== Liver proteins of the wood frog (Rana sylvatica) after anoxia, dehydration or freezing ==

Wood frogs survive winter on land, where they can be frozen, starved of oxygen and dehydrated. Adults were collected from breeding ponds and kept at 5 °C, which served as the control, and others were then exposed to anoxia, dehydration or freezing before their livers were taken. The protein analysed was the soluble fraction of a liver homogenate, identified against a database of bullfrog and related Lithobates sequences. When frozen, the wood frog liver breaks down glycogen to release large amounts of glucose, which acts as a cryoprotectant.

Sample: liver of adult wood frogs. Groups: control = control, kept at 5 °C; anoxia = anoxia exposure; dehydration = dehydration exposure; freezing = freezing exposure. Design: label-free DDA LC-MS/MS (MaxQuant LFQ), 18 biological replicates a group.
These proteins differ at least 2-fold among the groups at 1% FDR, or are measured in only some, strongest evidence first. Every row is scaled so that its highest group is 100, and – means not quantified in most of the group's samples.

gene_or_accession	protein	control	anoxia	dehydration	freezing
AB205_0077030	ADP-ribosylation factor 3	27	73	100	61
AB205_0113150	Immunoglobulin-binding protein 1	20	100	94	96
VHA-E	Vacuolar proton-ATPase E-subunit	22	70	100	94
AB205_0057810	40S ribosomal protein S15	22	63	100	62
fabp1	Fatty acid-binding protein, liver	93	–	21	100
SNRPC	U1 small nuclear ribonucleoprotein C	100	96	98	40
AB205_0008830	Phosphatase PP2A regulatory subunit A/Splicing factor 3B subunit 1-like HEAT repeat domain-containing protein	46	100	98	93
AB205_0135900	ADP-ribosylarginine hydrolase	58	34	45	100
AB205_0134170	26S proteasome regulatory subunit RPN11	33	82	100	92
AB205_0002340	T-complex protein 1 subunit gamma	35	100	84	67
A0A2G9RWH0	Ubiquitin-activating enzyme E1	49	89	100	54
AB205_0155430	PCI domain-containing protein	35	93	100	68
AB205_0061240	TOG domain-containing protein	34	88	100	67
AB205_0045440	Calponin-homology (CH) domain-containing protein	100	–	33	–
AB205_0084250	Calreticulin	43	66	100	78
AB205_0099080	Uncharacterized protein	12	45	57	100
AB205_0188100	Aldo_ket_red domain-containing protein	100	42	32	73
AB205_0111900	Carbonic anhydrase	64	100	74	26
AB205_0216230	ATP synthase subunit d, mitochondrial	78	36	27	100
A0A2G9S4Z2	ATP citrate synthase	31	75	100	40
AB205_0034050	NAD_binding_11 domain-containing protein	15	26	33	100
AB205_0060440	UBC core domain-containing protein	89	100	97	45
NPM	Nucleophosmin	48	79	100	48
AB205_0145110	NAD(P)-bd_dom domain-containing protein	100	55	42	43
AB205_0090610	Malate dehydrogenase	100	48	41	49
A0A2G9SAS9	BAG6 domain-containing protein	36	79	100	60
AB205_0152400	IBB domain-containing protein	46	85	100	86
AB205_0164620	Plug_translocon domain-containing protein	32	62	100	81
USMG5	Up-regulated during skeletal muscle growth protein 5	45	22	51	100
AB205_0169570	Mitochondrial ornithine transporter 1	58	27	45	100
A0A2G9RZ38	Thyroglobulin type-1 domain-containing protein	100	75	76	25
MTAP	S-methyl-5-thioadenosine phosphorylase	38	78	100	90
AB205_0019410	Heat shock factor-binding protein 1	37	–	100	31
AB205_0050800	Plastin-3	46	76	100	56
Q7LZF9	Ribonuclease RCL2 protein	32	79	100	46
AB205_0153710	3HCDH domain-containing protein	41	70	100	79
AB205_0006300	Gp_dh_N domain-containing protein	100	57	40	49
AB205_0010860	Adaptin_N domain-containing protein	44	81	100	65
A0A2G9S6B1	RRM domain-containing protein	100	52	54	44
A0A2G9RZW8	Dolichyl-diphosphooligosaccharide--protein glycosyltransferase subunit 1	33	47	100	86
AB205_0215350	Aldo_ket_red domain-containing protein	68	46	39	100
Q8QGD4	Monomeric alpha-macroglobulin	81	97	100	33
AB205_0123630	Carboxymethylenebutenolidase homolog	67	100	83	31
A0A2G9P4C3	Tubulin beta chain	100	40	44	19
AB205_0200280	Retinol dehydrogenase 16	78	34	47	100
AB205_0204980	MPN domain-containing protein	49	80	100	67
AB205_0148080	Myosin_tail_1 domain-containing protein	100	75	45	57
C1C4I0	60S ribosomal protein L36	–	100	90	36
AB205_0208260	40S ribosomal protein S7	46	93	100	90
ALB	Albumin	100	76	68	36
ATP5I	ATP synthase subunit e, mitochondrial	100	45	58	96
A0A2G9PGS6	Tricarboxylate transport protein, mitochondrial	68	31	67	100
AB205_0119180	Histidine ammonia-lyase	49	78	100	75
AB205_0037710	14_3_3 domain-containing protein	45	71	100	76
C1C4V3	3,2-trans-enoyl-CoA isomerase, mitochondrial	43	86	100	61
A0A2G9P3U0	ADP/ATP translocase	83	38	53	100
TIMD1	Hepatitis A virus cellular receptor 1 homolog	100	55	73	31
A0A2G9RZQ0	Uncharacterized protein	48	79	100	65
AB205_0049810	Aldedh domain-containing protein	64	100	80	45
A0A2G9S6I7	Venom factor	39	67	100	43
AB205_0101160	Pribosyltran_N domain-containing protein	50	70	79	100
AB205_0179270	Cytochrome c oxidase polypeptide Va	51	19	–	100
A0A2G9RC19	Mitochondrial glutamate carrier 1	32	29	73	100
AB205_0094440	CAP_N domain-containing protein	–	34	100	40
AB205_0106680	Epoxide hydrolase N-terminal domain-containing protein	36	34	42	100
A0A2G9RJ69	14_3_3 domain-containing protein	49	91	100	73
AB205_0066400	Calcium-binding mitochondrial carrier protein Aralar2	100	40	56	98
AB205_0103950	Ferritin	100	25	–	42
AB205_0183370	CBS domain-containing protein	42	77	100	94
AB205_0139080	S1-like domain-containing protein	100	–	–	50
AB205_0083690	EF-hand domain-containing protein	45	73	100	–
A0A2G9RR74	Lupus La protein	49	92	100	85
C1C4J0	High mobility group protein B2	80	100	65	45
AB205_0049250	UBX domain-containing protein	100	49	46	56
A0A2G9P7U0	AlaDh_PNT_C domain-containing protein	49	78	100	90
AB205_0136730	L-lactate dehydrogenase	41	88	100	54
AB205_0164460	ATP-synt_ab domain-containing protein	100	49	55	82
AB205_0208860	26S proteasome regulatory subunit 4	35	94	93	100
AB205_0028620	Voltage-dependent anion-selective channel protein 3	80	49	53	100
AB205_0174910	Vps5 domain-containing protein	81	70	100	47
AB205_0163550	Allantoate amidinohydrolase	38	60	100	53
AB205_0120690	Sulfotransferase	100	38	31	51
A0A2G9RWF2	Microsomal glutathione S-transferase 3	40	82	100	75
AB205_0100520	Uncharacterized protein	54	41	74	100
AB205_0120760	Epoxide hydrolase	36	40	64	100
AB205_0001730	Prohibitin	100	46	59	92
P31226	Saxiphilin	100	90	81	44
AB205_0021440	alcohol dehydrogenase	100	71	50	86
AB205_0134400	Collagen alpha-3(VI) chain	33	40	54	100
AB205_0063620	cAMP-dependent protein kinase type I-alpha regulatory subunit	48	60	100	65
AB205_0109840	GCV_T_C domain-containing protein	81	96	100	50
AB205_0151160	Phosphate carrier protein, mitochondrial	71	46	62	100
AB205_0098550	GDH/6PGL endoplasmic bifunctional protein	49	64	100	79
AB205_0113380	Protein kinase domain-containing protein	–	60	100	48
A0A2G9RGR6	Acyl-CoA_ox_N domain-containing protein	45	57	100	77
AB205_0031530	Calponin-homology (CH) domain-containing protein	49	76	100	78
AB205_0221020	NACHT domain-containing protein	49	41	70	100
AB205_0145790	UDP-N-acetylhexosamine pyrophosphorylase-like protein 1	73	44	55	100
C1C413	4a-hydroxytetrahydrobiopterin dehydratase	92	73	100	48
AB205_0119740	DUF1907 domain-containing protein	100	85	45	96
AB205_0205280	DUF5110 domain-containing protein	40	68	72	100
AB205_0064460	Cytochrome P450 1A	43	62	100	49
AB205_0180050	Retinol dehydrogenase 16	80	48	49	100

Several components of protein handling, including a proteasome lid subunit, calreticulin and nucleophosmin, peak in the dehydrated livers. Some mitochondrial proteins, such as ATP synthase subunit d and the mitochondrial ornithine transporter, peak in the frozen livers. Histones are highest in the dehydrated group, but they partition poorly into a soluble extract, so their levels may reflect how completely nuclei were broken open; many frog proteins are annotated only by their domains.